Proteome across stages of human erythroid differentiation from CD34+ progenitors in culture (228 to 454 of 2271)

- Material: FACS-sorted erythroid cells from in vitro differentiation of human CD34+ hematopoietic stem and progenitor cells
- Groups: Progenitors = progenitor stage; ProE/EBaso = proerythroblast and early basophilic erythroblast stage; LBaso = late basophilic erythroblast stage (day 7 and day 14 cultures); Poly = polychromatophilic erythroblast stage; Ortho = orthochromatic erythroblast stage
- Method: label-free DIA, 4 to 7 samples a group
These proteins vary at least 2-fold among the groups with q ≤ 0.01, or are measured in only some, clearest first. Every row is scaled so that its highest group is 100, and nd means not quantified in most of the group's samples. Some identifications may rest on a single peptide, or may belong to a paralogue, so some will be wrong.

gene,protein id,protein name,Progenitors,ProE/EBaso,LBaso,Poly,Ortho
PPME1,Q9Y570,Protein phosphatase methylesterase 1,19,31,38,65,100
ANXA5,P08758,Annexin A5,100,17,14,17,40
NEPRO,Q6NW34,Nucleolus and neural progenitor protein,98,93,100,80,18
DBN1,Q16643,Drebrin,100,7,nd,nd,nd
PNP,P00491,Purine nucleoside phosphorylase,22,25,30,45,100
TLCD4,Q96MV1,TLC domain-containing protein 4,18,42,70,100,95
H1-4,P10412,Histone H1.4,18,22,33,65,100
SEC24D,O94855,Protein transport protein Sec24D,100,27,22,9,nd
PLS1,Q14651,Plastin-1,6,11,18,53,100
SEPTIN9,Q9UHD8,Septin-9,100,30,20,9,7
PRDX1,Q06830,Peroxiredoxin-1,25,30,41,63,100
TYMS,P04818,Thymidylate synthase,77,100,94,62,14
UCK2,Q9BZX2,Uridine-cytidine kinase 2,100,86,70,36,14
CMAS,Q8NFW8,N-acylneuraminate cytidylyltransferase,16,19,25,50,100
CORO1B,Q9BR76,Coronin-1B,100,50,42,25,16
IFI16,Q16666,Gamma-interferon-inducible protein 16,100,7,6,nd,nd
GTPBP2,Q9BX10,GTP-binding protein 2,16,17,23,50,100
ECT2,Q9H8V3,Protein ECT2,17,33,60,100,35
TERF2IP,Q9NYB0,Telomeric repeat-binding factor 2-interacting protein 1,21,22,30,45,100
SLC25A10,F6RGN5,"Isoform of Q9UBX3, Mitochondrial dicarboxylate carrier",18,22,25,58,100
COTL1,Q14019,Coactosin-like protein,100,11,8,8,11
TBC1D4,O60343,TBC1 domain family member 4,100,34,20,8,nd
OBI1,Q5W0B1,ORC ubiquitin ligase 1,84,99,100,78,14
NOP14,P78316,Nucleolar protein 14,100,100,84,51,16
USP9X,Q93008,Ubiquitin carboxyl-terminal hydrolase 9X,23,26,37,53,100
TACC3,Q9Y6A5,Transforming acidic coiled-coil-containing protein 3,36,48,67,100,25
STX2,P32856,Syntaxin-2,14,22,30,56,100
ANLN,Q9NQW6,Anillin,26,46,71,100,28
H2BC26,Q8N257,Histone H2B type 3-B,19,18,28,66,100
HLA-DPA1,P20036,"HLA class II histocompatibility antigen, DP alpha 1 chain",100,14,8,nd,nd
FLNB,O75369,Filamin-B,100,54,35,19,15
CDC23,Q9UJX2,Cell division cycle protein 23 homolog,10,10,16,29,100
BNIP3L,O60238,BCL2/adenovirus E1B 19 kDa protein-interacting protein 3-like,7,15,18,52,100
TIMELESS,Q9UNS1,Protein timeless homolog,85,100,97,72,7
ASAP1,Q9ULH1,"Arf-GAP with SH3 domain, ANK repeat and PH domain-containing protein 1",22,37,52,86,100
NCKAP1L,P55160,Nck-associated protein 1-like,100,24,20,6,nd
PEX1,O43933,Peroxisomal ATPase PEX1,13,15,21,36,100
S100A10,P60903,Protein S100-A10,100,30,16,13,19
TTC3,P53804,E3 ubiquitin-protein ligase TTC3,15,17,26,55,100
AGO2,Q9UKV8,Protein argonaute-2,24,27,36,59,100
POLR1B,Q9H9Y6,DNA-directed RNA polymerase I subunit RPA2,100,79,63,38,16
MBOAT2,Q6ZWT7,Membrane-bound glycerophospholipid O-acyltransferase 2,18,50,76,94,100
CARNMT1,Q8N4J0,Carnosine N-methyltransferase,88,100,75,55,7
PDCD4,Q53EL6,Programmed cell death protein 4,89,100,83,44,14
KPNA2,P52292,Importin subunit alpha-1,69,93,100,63,15
RAP1GAP,P47736,Rap1 GTPase-activating protein 1,9,16,15,40,100
UBXN6,Q9BZV1,UBX domain-containing protein 6,23,29,39,65,100
ANXA11,P50995,Annexin A11,100,43,33,25,19
APOL3,O95236,Apolipoprotein L3,19,54,86,97,100
DDI2,Q5TDH0,Protein DDI1 homolog 2,23,32,40,58,100
ATP7A,Q04656,Copper-transporting ATPase 1,23,49,59,77,100
SQOR,Q9Y6N5,"Sulfide:quinone oxidoreductase, mitochondrial",18,30,49,93,100
HCLS1,P14317,Hematopoietic lineage cell-specific protein,100,43,34,27,19
RICTOR,Q6R327,Rapamycin-insensitive companion of mTOR,19,21,33,71,100
ABCB10,Q9NRK6,"ATP-binding cassette sub-family B member 10, mitochondrial",10,30,53,76,100
CRTAP,O75718,Cartilage-associated protein,100,72,62,43,20
H1-5,P16401,Histone H1.5,22,26,38,72,100
GRAP2,O75791,GRB2-related adapter protein 2,100,17,13,15,16
SNX22,Q96L94,Sorting nexin-22,11,33,41,67,100
ITGA2B,P08514,Integrin alpha-IIb,100,13,11,21,30
DNAJA4,Q8WW22,DnaJ homolog subfamily A member 4,19,75,93,100,96
PDLIM1,O00151,PDZ and LIM domain protein 1,100,60,47,33,19
SLC43A1,O75387,Large neutral amino acids transporter small subunit 3,21,47,71,100,93
PRDX5,P30044,"Peroxiredoxin-5, mitochondrial",31,24,28,47,100
CHMP1B,Q7LBR1,Charged multivesicular body protein 1b,26,29,37,54,100
ASNS,P08243,Asparagine synthetase [glutamine-hydrolyzing],19,29,54,100,66
NAPB,Q9H115,Beta-soluble NSF attachment protein,19,16,24,39,100
ACADS,P16219,"Short-chain specific acyl-CoA dehydrogenase, mitochondrial",24,35,52,79,100
EMC6,Q9BV81,ER membrane protein complex subunit 6,92,100,92,21,32
PDIA5,Q14554,Protein disulfide-isomerase A5,100,48,36,24,20
HLA-DRA,P01903,"HLA class II histocompatibility antigen, DR alpha chain",100,12,10,nd,nd
RSBN1L,Q6PCB5,Lysine-specific demethylase RSBN1L,20,21,32,59,100
H6PD,O95479,GDH/6PGL endoplasmic bifunctional protein,100,50,37,32,15
LRIG1,Q96JA1,Leucine-rich repeats and immunoglobulin-like domains protein 1,18,22,38,75,100
CDK6,Q00534,Cyclin-dependent kinase 6,100,70,47,25,22
APOBR,Q0VD83,Apolipoprotein B receptor,100,10,8,14,nd
ZFC3H1,O60293,Zinc finger C3H1 domain-containing protein,99,100,88,64,14
SLC2A4,P14672,"Solute carrier family 2, facilitated glucose transporter member 4",14,23,24,36,100
TPSB2/TPSAB1,P20231,Tryptase beta-2,100,10,19,6,9
CCNA2,P20248,Cyclin-A2,35,53,70,100,27
ESCO2,Q56NI9,N-acetyltransferase ESCO2,21,34,56,100,25
CPEB4,Q17RY0,Cytoplasmic polyadenylation element-binding protein 4,4,12,28,57,100
TBXAS1,P24557,Thromboxane-A synthase,100,15,10,6,8
CTU2,Q2VPK5,Cytoplasmic tRNA 2-thiolation protein 2,2,3,3,2,100
TSR3,Q9UJK0,18S rRNA aminocarboxypropyltransferase,81,92,100,54,11
A0A1W2PNV4,A0A1W2PNV4,Actin-related protein 2/3 complex subunit 1A,100,41,35,24,23
MICAL2,O94851,[F-actin]-monooxygenase MICAL2,21,17,23,49,100
TBC1D17,Q9HA65,TBC1 domain family member 17,23,35,46,62,100
URB1,O60287,Nucleolar pre-ribosomal-associated protein 1,100,93,81,52,22
SVIP,Q8NHG7,Small VCP/p97-interacting protein,27,32,39,60,100
TTN,Q8WZ42,Titin,20,20,27,59,100
H2BC12/H2BC12L/H2BC4,O60814,Histone H2B type 1-K,19,20,29,63,100
CAVIN2,O95810,Caveolae-associated protein 2,100,31,18,9,nd
ESYT1,Q9BSJ8,Extended synaptotagmin-1,100,37,28,25,23
MARK3,P27448,MAP/microtubule affinity-regulating kinase 3,25,30,39,65,100
C9orf40,Q8IXQ3,Uncharacterized protein C9orf40,19,39,50,65,100
TUBG1,P23258,Tubulin gamma-1 chain,25,37,49,84,100
YTHDC2,Q9H6S0,3'-5' RNA helicase YTHDC2,24,31,45,78,100
NFE2,Q16621,Transcription factor NF-E2 45 kDa subunit,25,28,38,69,100
MPP1,Q00013,55 kDa erythrocyte membrane protein,25,36,45,63,100
SLC25A21,Q9BQT8,Mitochondrial 2-oxodicarboxylate carrier,21,47,66,86,100
SRI,P30626,Sorcin,30,47,55,72,100
PSMD9,O00233,26S proteasome non-ATPase regulatory subunit 9,27,40,55,75,100
USP15,Q9Y4E8,Ubiquitin carboxyl-terminal hydrolase 15,26,38,51,70,100
EHBP1L1,Q8N3D4,EH domain-binding protein 1-like protein 1,22,43,59,91,100
ADD1,P35611,Alpha-adducin,29,49,64,84,100
UTP18,Q9Y5J1,U3 small nucleolar RNA-associated protein 18 homolog,96,100,84,56,25
CALCOCO1,Q9P1Z2,Calcium-binding and coiled-coil domain-containing protein 1,22,28,33,61,100
PSAT1,Q9Y617,Phosphoserine aminotransferase,19,18,32,68,100
LOC122394732,A0A1B0GW15,Uncharacterized protein,18,24,34,65,100
CRLF3,Q8IUI8,Cytokine receptor-like factor 3,24,29,48,76,100
DCAF13,Q9NV06,DDB1- and CUL4-associated factor 13,100,82,68,30,19
CCNB1,P14635,G2/mitotic-specific cyclin-B1,78,89,100,90,20
NOL10,Q9BSC4,Nucleolar protein 10,100,90,79,45,22
HSDL1,Q3SXM5,Inactive hydroxysteroid dehydrogenase-like protein 1,17,18,21,56,100
H1-10,Q92522,Histone H1.10,16,13,21,57,100
DPYSL5,Q9BPU6,Dihydropyrimidinase-related protein 5,21,21,30,58,100
ATXN10,Q9UBB4,Ataxin-10,100,90,79,57,20
UNC13D,Q70J99,Protein unc-13 homolog D,100,42,28,23,20
GLRX5,Q86SX6,"Glutaredoxin-related protein 5, mitochondrial",24,46,59,80,100
FADS2,O95864,Acyl-CoA 6-desaturase,89,100,66,16,11
HMGB2,P26583,High mobility group protein B2,21,29,39,74,100
KIAA0513,O60268,Uncharacterized protein KIAA0513,11,25,31,44,100
YWHAH,Q04917,14-3-3 protein eta,31,44,58,85,100
H2AC4/H2AC11/H2AC7/…,P04908,Histone H2A type 1-B/E,20,20,33,64,100
TIMP1,P01033,Metalloproteinase inhibitor 1,100,24,14,nd,nd
DOCK8,Q8NF50,Dedicator of cytokinesis protein 8,100,39,35,22,13
KMT2C,Q8NEZ4,Histone-lysine N-methyltransferase 2C,16,30,33,30,100
H4C1,P62805,Histone H4,21,24,34,60,100
ANKLE1,Q8NAG6,Ankyrin repeat and LEM domain-containing protein 1,16,19,24,72,100
ADAM10,O14672,Disintegrin and metalloproteinase domain-containing protein 10,100,95,74,34,24
YTHDF3,Q7Z739,YTH domain-containing family protein 3,100,87,69,50,27
SLC12A2,P55011,Solute carrier family 12 member 2,26,13,9,72,100
GYPA,P02724,Glycophorin-A,nd,15,28,78,100
TOP1,P11387,DNA topoisomerase 1,26,28,35,50,100
UBE2T,Q9NPD8,Ubiquitin-conjugating enzyme E2 T,66,92,100,78,17
H3C1,P68431,Histone H3.1,21,23,33,62,100
UTP6,Q9NYH9,U3 small nucleolar RNA-associated protein 6 homolog,100,96,89,41,17
TBCEL,Q5QJ74,Tubulin-specific chaperone cofactor E-like protein,18,20,19,24,100
CD36,P16671,Platelet glycoprotein 4,23,66,100,92,46
SELPLG,Q14242,P-selectin glycoprotein ligand 1,100,61,43,19,27
ARHGEF1,Q92888,Rho guanine nucleotide exchange factor 1,100,47,43,35,21
WDR91,A4D1P6,WD repeat-containing protein 91,29,30,35,55,100
RSAD2,Q8WXG1,S-adenosylmethionine-dependent nucleotide dehydratase RSAD2,nd,nd,nd,8,100
SNPH/SYBU,O15079,Syntaphilin,nd,10,39,28,100
ARHGEF6,Q15052,Rho guanine nucleotide exchange factor 6,100,29,20,10,nd
OAT,P04181,"Ornithine aminotransferase, mitochondrial",25,58,69,97,100
SPO11,Q9Y5K1,Meiotic recombination protein SPO11,23,31,50,84,100
H1-1,Q02539,Histone H1.1,21,25,36,65,100
AARS1,P49588,"Alanine--tRNA ligase, cytoplasmic",25,28,37,59,100
CLCN6,P51797,H(+)/Cl(-) exchange transporter 6,22,24,30,37,100
GTF2I,P78347,General transcription factor II-I,100,87,75,58,25
FTL,P02792,Ferritin light chain,14,18,21,68,100
TARBP1,Q13395,tRNA (guanosine(18)-2'-O)-methyltransferase TARBP1,22,21,25,38,100
SLC22A4,Q9H015,Solute carrier family 22 member 4,7,27,44,85,100
PMM2,O15305,Phosphomannomutase 2,100,43,32,29,23
ASDURF,L0R819,ASNSD1 upstream open reading frame protein,100,99,86,57,20
PLA2G4A,P47712,Cytosolic phospholipase A2,100,48,40,21,14
PLD3,Q8IV08,5'-3' exonuclease PLD3,100,41,28,16,17
NOP2,P46087,28S rRNA (cytosine(4447)-C(5))-methyltransferase,100,89,74,56,30
YOD1,Q5VVQ6,Ubiquitin thioesterase OTU1,30,24,28,34,100
NOC4L,Q9BVI4,Nucleolar complex protein 4 homolog,91,100,83,50,22
STRN3,Q13033,Striatin-3,28,34,47,78,100
AATF,Q9NY61,Protein AATF,88,100,86,63,11
ATP1B2,P14415,Sodium/potassium-transporting ATPase subunit beta-2,18,29,55,100,nd
PDCD11,Q14690,Protein RRP5 homolog,100,90,74,53,26
PEAK1,Q9H792,Inactive tyrosine-protein kinase PEAK1,23,25,30,37,100
BAD,Q92934,Bcl2-associated agonist of cell death,21,30,37,53,100
NOLC1,Q14978,Nucleolar and coiled-body phosphoprotein 1,98,100,78,55,27
MARCHF8,Q5T0T0,E3 ubiquitin-protein ligase MARCHF8,7,33,33,56,100
TPD52,P55327,Tumor protein D52,100,54,39,22,21
MAK16,Q9BXY0,Protein MAK16 homolog,36,37,33,27,100
RIF1,Q5UIP0,Telomere-associated protein RIF1,89,100,96,79,30
NDRG3,Q9UGV2,Protein NDRG3,100,60,43,28,21
LPCAT2,Q7L5N7,Lysophosphatidylcholine acyltransferase 2,100,8,nd,nd,nd
FAR1,Q8WVX9,Fatty acyl-CoA reductase 1,100,96,98,44,21
BSG,P35613,Basigin,29,32,37,55,100
SETX,Q7Z333,Probable helicase senataxin,29,30,33,37,100
ARVCF,O00192,Splicing regulator ARVCF,14,50,74,100,93
DDX49,Q9Y6V7,Probable ATP-dependent RNA helicase DDX49,100,92,86,53,22
CD37,P11049,Leukocyte antigen CD37,100,46,30,10,nd
TOP1MT,Q969P6,"DNA topoisomerase I, mitochondrial",26,32,33,49,100
MOB1B,Q7L9L4,MOB kinase activator 1B,30,35,38,58,100
RAB6A,P20340,Ras-related protein Rab-6A,22,24,33,81,100
C4A,P0C0L4,Complement C4-A,25,100,98,100,66
KEL,P23276,Kell blood group glycoprotein,19,33,47,63,100
GAMT,Q14353,Guanidinoacetate N-methyltransferase,16,17,10,19,100
STXBP5,Q5T5C0,Syntaxin-binding protein 5,100,30,22,23,19
PSMF1,Q92530,Proteasome inhibitor PI31 subunit,21,35,48,60,100
TGM2,P21980,Protein-glutamine gamma-glutamyltransferase 2,24,44,50,61,100
MBOAT7,Q96N66,Membrane-bound acylglycerophosphatidylinositol O-acyltransferase MBOAT7,100,22,17,18,25
ERAL1,O75616,"GTPase Era, mitochondrial",100,83,45,13,nd
KIFC1,Q9BW19,Kinesin-like protein KIFC1,25,33,44,100,39
SRGN,P10124,Serglycin,100,12,11,nd,4
CAST,P20810,Calpastatin,26,55,75,87,100
SOX6,P35712,Transcription factor SOX-6,27,21,16,56,100
SH3GLB2,Q9NR46,Endophilin-B2,30,49,60,85,100
KIF11,P52732,Kinesin-like protein KIF11,31,42,69,100,33
POLR2M,Q6EEV4,"DNA-directed RNA polymerase II subunit GRINL1A, isoforms 4/5",20,25,27,39,100
LYN,P07948,Tyrosine-protein kinase Lyn,100,56,35,24,21
RABGAP1L,Q5R372,Rab GTPase-activating protein 1-like,28,50,65,78,100
CDCA8,Q53HL2,Borealin,30,43,63,100,46
HDGF,P51858,Hepatoma-derived growth factor,28,39,46,72,100
CD38,P28907,ADP-ribosyl cyclase/cyclic ADP-ribose hydrolase 1,100,13,10,nd,nd
ASPH,Q12797,Aspartyl/asparaginyl beta-hydroxylase,100,65,53,42,9
GTPBP1,O00178,GTP-binding protein 1,32,43,62,79,100
RAB2B,Q8WUD1,Ras-related protein Rab-2B,19,18,25,38,100
NOC2L,Q9Y3T9,Nucleolar complex protein 2 homolog,100,92,79,50,28
ANKRD9,Q96BM1,Ankyrin repeat domain-containing protein 9,nd,11,12,23,100
SERPINB9,P50453,Serpin B9,100,26,23,22,23
PSME3,P61289,Proteasome activator complex subunit 3,100,99,89,57,30
DCUN1D5,Q9BTE7,DCN1-like protein 5,100,100,83,51,26
TMEM164,Q5U3C3,Transmembrane protein 164,100,54,43,20,10
UROD,P06132,Uroporphyrinogen decarboxylase,27,41,53,83,100
UTP3,Q9NQZ2,Something about silencing protein 10,100,97,83,54,23
TMEM9B,Q9NQ34,Transmembrane protein 9B,31,46,60,81,100
LTV1,Q96GA3,Protein LTV1 homolog,83,100,100,52,19
P3H1,Q32P28,Prolyl 3-hydroxylase 1,100,70,57,42,28
CCNB2,O95067,G2/mitotic-specific cyclin-B2,44,75,100,96,22
SLC25A42,Q86VD7,Mitochondrial coenzyme A transporter SLC25A42,24,32,49,74,100
TMSB10,P63313,Thymosin beta-10,100,22,22,24,41
PRORP,O15091,Mitochondrial ribonuclease P catalytic subunit,100,94,86,47,22
HP1BP3,Q5SSJ5,Heterochromatin protein 1-binding protein 3,30,29,36,64,100
KLHL18,O94889,Kelch-like protein 18,19,41,54,89,100
FIS1,Q9Y3D6,Mitochondrial fission 1 protein,30,44,49,72,100
PKN2,Q16513,Serine/threonine-protein kinase N2,29,58,81,100,97
SPECC1,Q5M775,Cytospin-B,31,39,49,69,100